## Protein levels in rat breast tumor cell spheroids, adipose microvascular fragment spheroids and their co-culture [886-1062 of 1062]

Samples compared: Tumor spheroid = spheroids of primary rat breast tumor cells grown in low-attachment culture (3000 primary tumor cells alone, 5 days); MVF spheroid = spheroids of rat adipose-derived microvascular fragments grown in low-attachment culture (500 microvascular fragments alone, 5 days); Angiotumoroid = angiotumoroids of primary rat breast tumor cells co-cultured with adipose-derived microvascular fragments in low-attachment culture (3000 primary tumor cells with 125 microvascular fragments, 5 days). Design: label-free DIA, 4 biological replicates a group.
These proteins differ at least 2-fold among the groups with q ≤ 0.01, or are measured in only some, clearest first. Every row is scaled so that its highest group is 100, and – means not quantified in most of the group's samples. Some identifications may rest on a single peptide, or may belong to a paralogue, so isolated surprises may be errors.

| symbol | accession | protein name | Tumor spheroid | MVF spheroid | Angiotumoroid |
| --- | --- | --- | --- | --- | --- |
| Ech1 | Q62651 | Delta(3,5)-Delta(2,4)-dienoyl-CoA isomerase, mitochondrial | 43 | 100 | 56 |
| Ly96 | Q56DL5 | Lymphocyte antigen 96 | 41 | 58 | 100 |
| Rfc2 | Q641W4 | Replication factor C subunit 2 | 100 | 56 | 38 |
| Bcl2l13 | A0A8I6ABQ2 | BCL2 like 13 | 46 | 100 | 71 |
| Aldh3a2 | P30839 | Aldehyde dehydrogenase family 3 member A2 | 50 | 100 | 99 |
| Inmt | D3ZNJ5 | Indolethylamine N-methyltransferase | – | 100 | 46 |
| Rcn3 | I6L9G5 | Reticulocalbin-3 | 72 | 100 | 48 |
| Abce1 | A0A8I6GEV9 | ATP binding cassette subfamily E member 1 | 100 | 60 | 43 |
| Hmgb2 | P52925 | High mobility group protein B2 | 100 | 49 | 45 |
| Slc29a3 | Q80WK7 | Equilibrative nucleoside transporter 3 | 89 | 100 | 46 |
| Tmem168 | Q5PQM0 | Transmembrane protein 168 | 51 | 100 | 49 |
| Dhrs4 | Q8VID1 | Dehydrogenase/reductase SDR family member 4 | 100 | 37 | 53 |
| Papss2 | B5DFH4 | 3'-phosphoadenosine 5'-phosphosulfate synthase 2 | 60 | 100 | 44 |
| Galc | A0A8I6AML4 | Galactocerebrosidase | – | 100 | 37 |
| Lmcd1 | Q6AYF2 | LIM and cysteine-rich domains 1 | 100 | 35 | – |
| Afdn | O35889 | Afadin | 42 | 100 | 84 |
| Scarb2 | P27615 | Lysosome membrane protein 2 | 44 | 100 | 74 |
| Bach1 | D4ACD2 | BTB domain and CNC homolog 1 | 41 | 100 | 46 |
| Sh3glb2 | Q5PPJ9 | Endophilin-B2 | 100 | 45 | 83 |
| Tnc | A0A8I6ARC1 | Tenascin C | 24 | 100 | – |
| Acads | P15651 | Short-chain specific acyl-CoA dehydrogenase, mitochondrial | 68 | 100 | 46 |
| Dhrs9 | Q8VD48 | Dehydrogenase/reductase SDR family member 9 | – | 100 | 49 |
| Parp1 | P27008 | Poly [ADP-ribose] polymerase 1 | 64 | 39 | 100 |
| Slc25a24 | F7EXY7 | Solute carrier family 25 member 24 | 40 | 46 | 100 |
| Galnt7 | Q9R0C5 | N-acetylgalactosaminyltransferase 7 | 100 | 52 | 42 |
| Supv3l1 | Q5EBA1 | ATP-dependent RNA helicase SUPV3L1, mitochondrial | 100 | 48 | 65 |
| Tpmt | Q9Z0T0 | Thiopurine S-methyltransferase | 100 | 47 | 51 |
| Ndufs4 | Q5XIF3 | NADH dehydrogenase [ubiquinone] iron-sulfur protein 4, mitochondrial | 100 | 43 | – |
| Mlst8 | Q9Z2K5 | Target of rapamycin complex subunit LST8 | 40 | 100 | 77 |
| Ddr2 | B1WC09 | receptor protein-tyrosine kinase | 47 | 82 | 100 |
| Yars1 | Q4KM49 | Tyrosine--tRNA ligase, cytoplasmic | 100 | 50 | 74 |
| Chchd4 | Q5BJN5 | Mitochondrial intermembrane space import and assembly protein 40 | 44 | 78 | 100 |
| Slc25a20 | P97521 | Mitochondrial carnitine/acylcarnitine carrier protein | 39 | 69 | 100 |
| Abcf1 | Q6MG08 | ATP-binding cassette sub-family F member 1 | 100 | 45 | 71 |
| Hebp2 | D3ZHC4 | Heme binding protein 2 | 61 | 45 | 100 |
| Snrpb2 | B5DEQ4 | Small nuclear ribonucleoprotein polypeptide B2 | 46 | 100 | 82 |
| Ugt2b1/Ugt2b7 | P09875 | UDP-glucuronosyltransferase 2B1 | 39 | 100 | – |
| Mettl26 | Q497C3 | Methyltransferase-like 26 | 48 | 100 | 59 |
| Lamp1 | P14562 | Lysosome-associated membrane glycoprotein 1 | 48 | 100 | 83 |
| Creld1 | Q4V7F2 | Protein disulfide isomerase Creld1 | 48 | 100 | 86 |
| Sms-ps2 | A0A8I6AVR1 | Spermine synthase, pseudogene 1 | 100 | 50 | 64 |
| Tmem126a | Q5HZA9 | Transmembrane protein 126A | 49 | 69 | 100 |
| Sgta | O70593 | Small glutamine-rich tetratricopeptide repeat-containing protein alpha | 100 | 47 | 54 |
| Sbf1 | M0RAP5 | SET binding factor 1 | 100 | 46 | 69 |
| Atp8a1 | A0A8I5ZXX6 | Phospholipid-transporting ATPase | 47 | – | 100 |
| Dars2 | Q3KRD0 | Aspartate--tRNA ligase, mitochondrial | 100 | 41 | 89 |
| Mlec | Q5FVQ4 | Malectin | 45 | 100 | 77 |
| Tmed4 | G3V6N2 | Transmembrane p24 trafficking protein 4 | 50 | 100 | 93 |
| Vdac2 | P81155 | Non-selective voltage-gated ion channel VDAC2 | 43 | 73 | 100 |
| Cox7a2l | A0A8I6AAY1 | Cytochrome c oxidase subunit 7A2 like | 71 | 100 | 42 |
| Emd | Q63190 | Emerin | 50 | 100 | 55 |
| Pdlim4 | P36202 | PDZ and LIM domain protein 4 | 100 | 47 | – |
| Pi4ka | O08662 | Phosphatidylinositol 4-kinase alpha | 46 | 100 | 63 |
| Zmpste24 | D4A5K6 | CAAX prenyl protease | 45 | 100 | 88 |
| Aldh1l2 | A0A8I5ZRH3 | 10-formyltetrahydrofolate dehydrogenase | 45 | 100 | 97 |
| Emp3 | Q9QYW5 | Epithelial membrane protein 3 | 100 | 39 | 42 |
| Mcl1 | Q9Z1P3 | Induced myeloid leukemia cell differentiation protein Mcl-1 homolog | 100 | 59 | 43 |
| Mrpl13 | Q5XFW4 | Mitochondrial ribosomal protein L13 | 100 | 48 | 61 |
| Rnf114 | Q6J2U6 | E3 ubiquitin-protein ligase RNF114 | 100 | 47 | 54 |
| Tomm20 | Q62760 | Mitochondrial import receptor subunit TOM20 homolog | 45 | 54 | 100 |
| Glrx5 | D4ADD7 | Glutaredoxin 5 | 100 | 46 | 99 |
| Drg1 | A0A8J8YRV3 | Developmentally regulated GTP binding protein 1 | 100 | 46 | 60 |
| Nucks1 | Q9EPJ0 | Nuclear ubiquitous casein and cyclin-dependent kinase substrate 1 | 100 | 50 | 81 |
| Dnajb1 | D3ZUU5 | DnaJ heat shock protein family (Hsp40) member B1 | 100 | 42 | 56 |
| Hsd17b11 | Q6AYS8 | Estradiol 17-beta-dehydrogenase 11 | 47 | 100 | 73 |
| Aldh18a1 | A0A8I6AAN3 | Delta-1-pyrroline-5-carboxylate synthase | 44 | 100 | 56 |
| Scfd2 | Q5U2R9 | Sec1 family domain containing 2 | 100 | 65 | 47 |
| Ogfr | Q9QXY4 | Opioid growth factor receptor | 100 | 49 | 83 |
| Pabpn1 | G3V7Z8 | Poly(A) binding protein, nuclear 1 | 62 | 100 | 46 |
| Gtpbp1 | D2XV59 | GTP-binding protein 1 | 78 | 100 | 49 |
| Auh | F1LU71 | Methylglutaconyl-CoA hydratase, mitochondrial | 42 | 100 | 68 |
| Hnrnpdl | Q3SWU3 | Heterogeneous nuclear ribonucleoprotein D-like | 48 | 79 | 100 |
| Sh3pxd2b | M0RCP2 | SH3 and PX domains 2B | 100 | 56 | 46 |
| Abhd5 | Q6QA69 | 1-acylglycerol-3-phosphate O-acyltransferase ABHD5 | 49 | 100 | 76 |
| Dnaja3 | A0A0G2K5E4 | DnaJ heat shock protein family (Hsp40) member A3 | 75 | 49 | 100 |
| Stat3 | P52631 | Signal transducer and activator of transcription 3 | 74 | 100 | 43 |
| AC139642.2 | F1M6L8 | Translation machinery associated 7 homolog | 100 | 44 | 74 |
| Plod3 | Q5U367 | Multifunctional procollagen lysine hydroxylase and glycosyltransferase LH3 | 100 | 52 | 42 |
| Tor2a | Q6AYR4 | Torsin-2A | 100 | 46 | 71 |
| Dchs1 | D4ACX8 | Protocadherin-16 | – | 100 | 49 |
| Cdkn1b | O08769 | Cyclin dependent kinase inhibitor | 78 | 100 | 47 |
| Cwc27 | Q5XIB2 | Spliceosome-associated protein CWC27 homolog | 100 | 44 | 67 |
| Uqcc1 | Q32Q54 | Ubiquinol-cytochrome c reductase complex assembly factor 1 | 100 | 48 | 75 |
| Xpo5 | A0A8I6AKL8 | Exportin 5 | 79 | 100 | 44 |
| Ociad1 | Q5XIG4 | OCIA domain-containing protein 1 | 48 | 59 | 100 |
| Slc7a5 | Q63016 | Large neutral amino acids transporter small subunit 1 | 49 | 72 | 100 |
| Vma21 | D3ZM03 | Vacuolar ATPase assembly integral membrane protein VMA21 | 60 | 43 | 100 |
| Fntb | Q02293 | Protein farnesyltransferase subunit beta | 100 | 48 | 63 |
| Myadm | Q6VBQ5 | Myeloid-associated differentiation marker | 44 | 100 | 72 |
| Sardh | Q64380 | Sarcosine dehydrogenase, mitochondrial | 100 | – | 42 |
| Axl | E9PSY0 | receptor protein-tyrosine kinase | – | 100 | 44 |
| Sgcb | D4A5E5 | Beta-sarcoglycan | 100 | 47 | 44 |
| Pld1 | P70496 | Phospholipase D1 | 85 | 100 | 50 |
| Arln | Q498U0 | Sarcoplasmic/endoplasmic reticulum calcium ATPase regulator ARLN | 47 | 78 | 100 |
| Ctif | D3ZD47 | CBP80/20-dependent translation initiation factor | 100 | 43 | 52 |
| Cdk6 | F1MA87 | Cyclin-dependent kinase 6 | 100 | – | 48 |
| Dnaaf5 | G3V943 | Dynein, axonemal, assembly factor 5 | 65 | 45 | 100 |
| Saraf | Q6AYN2 | Store-operated calcium entry-associated regulatory factor | 76 | 43 | 100 |
| Rpap3 | Q68FQ7 | RNA polymerase II-associated protein 3 | 100 | 48 | 53 |
| Decr1 | Q64591 | 2,4-dienoyl-CoA reductase [(3E)-enoyl-CoA-producing], mitochondrial | 48 | 66 | 100 |
| Rbp1 | P02696 | Retinol-binding protein 1 | – | 100 | 51 |
| Ppt2 | O70489 | Lysosomal thioesterase PPT2 | 47 | 100 | 51 |
| Sco1 | G3V985 | Synthesis of cytochrome C oxidase 1 | 44 | 75 | 100 |
| Gnai1 | P10824 | Guanine nucleotide-binding protein G(i) subunit alpha-1 | 44 | 45 | 100 |
| Pelp1 | Q56B11 | Proline-, glutamic acid- and leucine-rich protein 1 | – | 100 | 45 |
| Htatsf1 | D4A997 | HIV-1 Tat specific factor 1 | 100 | 84 | 49 |
| Mfge8 | P70490 | Lactadherin | 48 | 100 | 64 |
| Srr | Q76EQ0 | Serine racemase | 100 | 45 | 88 |
| Jmjd7 | D3ZZV5 | Jumonji domain containing 7 | 56 | 100 | 49 |
| Hint2 | D4AB01 | Histidine triad nucleotide binding protein 2 | 46 | 68 | 100 |
| Acot8 | Q8VHK0 | Acyl-coenzyme A thioesterase 8 | 94 | 47 | 100 |
| Mrpl23 | Q63750 | Large ribosomal subunit protein uL23m | 100 | 49 | 79 |
| Nudcd3 | A0A8I5Y9V8 | NudC domain containing 3 | 100 | 46 | 59 |
| Ormdl2 | D4A2I4 | ORM1-like protein | 46 | 88 | 100 |
| Gtf2e1 | G3V992 | General transcription factor IIE subunit 1 | 100 | 60 | 48 |
| Ifitm2 | Q9R175 | Interferon induced transmembrane protein 2 | 49 | 100 | 45 |
| Ifi35 | Q5M849 | Interferon-induced protein 35 | 47 | 100 | 72 |
| Txnrd2 | Q9Z0J5 | Thioredoxin reductase 2, mitochondrial | 48 | 80 | 100 |
| Oaf | Q6AYE5 | Out at first protein homolog | 96 | 47 | 100 |
| Plod1 | Q63321 | Procollagen-lysine,2-oxoglutarate 5-dioxygenase 1 | 100 | 88 | 45 |
| Ston1 | A0A8I6A974 | Stonin-1 | 100 | 75 | 45 |
| Sppl2a | A0A0G2JYA3 | Signal peptide peptidase-like 2A | 49 | 100 | 66 |
| Tln2 | A0A8I5Y6H9 | Talin 2 | 100 | 78 | 45 |
| Pnkp | A0A0G2JUH4 | Polynucleotide kinase 3'-phosphatase | – | 100 | 48 |
| Pnpo | O88794 | Pyridoxine-5'-phosphate oxidase | – | 100 | 49 |
| Bcl2l11 | O88498 | Bcl-2-like protein 11 | 47 | – | 100 |
| Tsen34 | Q5XIB7 | tRNA-splicing endonuclease subunit Sen34 | 100 | 60 | 46 |
| Pank2 | F1LT70 | Pantothenate kinase 2 | 98 | 46 | 100 |
| AABR07008608.1 | A0A0G2K6S0 | Ceroid-lipofuscinosis neuronal protein 5 | 72 | 100 | 48 |
| Tmem167b | D3ZSX4 | Protein kish | 71 | 46 | 100 |
| Wdr4 | D4A0Q3 | tRNA (guanine-N(7)-)-methyltransferase non-catalytic subunit WDR4 | 50 | 100 | 68 |
| Ptges2 | D4AE56 | Prostaglandin E synthase 2 | 46 | 50 | 100 |
| Ctsz | Q9R1T3 | Cathepsin Z | 80 | 100 | 49 |
| Pxk | Q4FZZ1 | PX domain-containing protein kinase-like protein | 100 | 71 | 48 |
| Pin1 | A0A8I6GJ67 | Peptidylprolyl cis/trans isomerase, NIMA-interacting 1 | 100 | 47 | 51 |
| Ahcyl1 | B5DFN2 | S-adenosylhomocysteine hydrolase-like protein 1 | 47 | 53 | 100 |
| Prpsap2 | O08618 | Phosphoribosyl pyrophosphate synthase-associated protein 2 | 100 | 49 | 63 |
| Man2a1 | P28494 | Alpha-mannosidase 2 | 100 | 56 | 50 |
| Wbp2 | Q8R478 | WW domain-binding protein 2 | 48 | 100 | 72 |
| Rpl31 | P62902 | Large ribosomal subunit protein eL31 | 100 | 49 | 72 |
| Pcyox1l | B5DEI0 | Pcyox1l protein | 100 | 50 | 70 |
| Gtf2a1 | O08949 | Transcription initiation factor IIA subunit 1 | 74 | 100 | 50 |
| Pomp | A0A8I5ZXX9 | Proteasome maturation protein | 100 | 49 | 88 |
| Pdhb | P49432 | Pyruvate dehydrogenase E1 component subunit beta, mitochondrial | 49 | 77 | 100 |
| Serpinb2 | P29524 | Plasminogen activator inhibitor 2 type A | – | 60 | 100 |
| Slc11a1 | P70553 | Natural resistance-associated macrophage protein 1 | – | 100 | 61 |
| Mmp11 | Q499S5 | Stromelysin-3 | – | 63 | 100 |
| Hk3 | P27926 | Hexokinase-3 | – | 100 | 71 |
| Mcpt1 | P09650 | Mast cell protease 1 | – | 100 | 66 |
| Alcam | O35112 | CD166 antigen | – | 81 | 100 |
| Creb1 | P15337 | Cyclic AMP-responsive element-binding protein 1 | – | 100 | 79 |
| Igf2bp1 | Q8CGX0 | Insulin-like growth factor 2 mRNA-binding protein 1 | 100 | – | 86 |
| Ndufb7 | D3ZLT1 | NADH dehydrogenase [ubiquinone] 1 beta subcomplex subunit 7 | 100 | 85 | – |
| Lrrc58 | D3ZWP8 | Leucine rich repeat containing 58 | 88 | 100 | – |
| Hmga2 | O88791 | High mobility group AT-hook 2 | 100 | – | 100 |
| Colec12 | Q4V885 | Collectin-12 | – | 100 | – |
| Cspg4 | Q00657 | Chondroitin sulfate proteoglycan 4 | 100 | – | – |
| Gpm6a | Q812E9 | Neuronal membrane glycoprotein M6-a | – | 100 | – |
| Nr4a1 | P22829 | Nuclear receptor subfamily 4 group A member 1 | – | 100 | – |
| Inhba | P18331 | Inhibin beta A chain | – | 100 | – |
| RT1-DMa | A0A8I6AIM7 | RT1 class II, locus DMa | – | 100 | – |
| Cygb | Q921A4 | Cytoglobin | – | 100 | – |
| Ncald | Q5PQN0 | Neurocalcin-delta | 100 | – | – |
| Lgals9 | P97840 | Galectin-9 | – | 100 | – |
| Myl10 | D3ZCI9 | Myosin light chain 10 | – | – | 100 |
| Tnfaip6 | B0BN34 | TNF alpha induced protein 6 | – | 100 | – |
| Clec10a | P49301 | C-type lectin domain family 10 member A | – | 100 | – |
| Entpd2 | O35795 | Ectonucleoside triphosphate diphosphohydrolase 2 | – | 100 | – |
| Stfa2l1 | Q6IE17 | Stefin A2-like 1 | – | – | 100 |
| Chsy3 | M0R6S5 | Hexosyltransferase | – | 100 | – |
| Scrn1 | Q6AY84 | Secernin-1 | 100 | – | – |
| Dhrs11 | G3V978 | Dehydrogenase/reductase 11 | – | 100 | – |
| S100g | P02634 | Protein S100-G | – | – | 100 |
| Crlf1 | D3ZIV9 | Cytokine receptor-like factor 1 | – | 100 | – |
| Cd74 | P10247 | H-2 class II histocompatibility antigen gamma chain | – | 100 | – |
| Clic2 | Q5M883 | Chloride intracellular channel protein 2 | – | 100 | – |
| Naalad2 | D4A2Y7 | N-acetylated alpha-linked acidic dipeptidase 2 | – | 100 | – |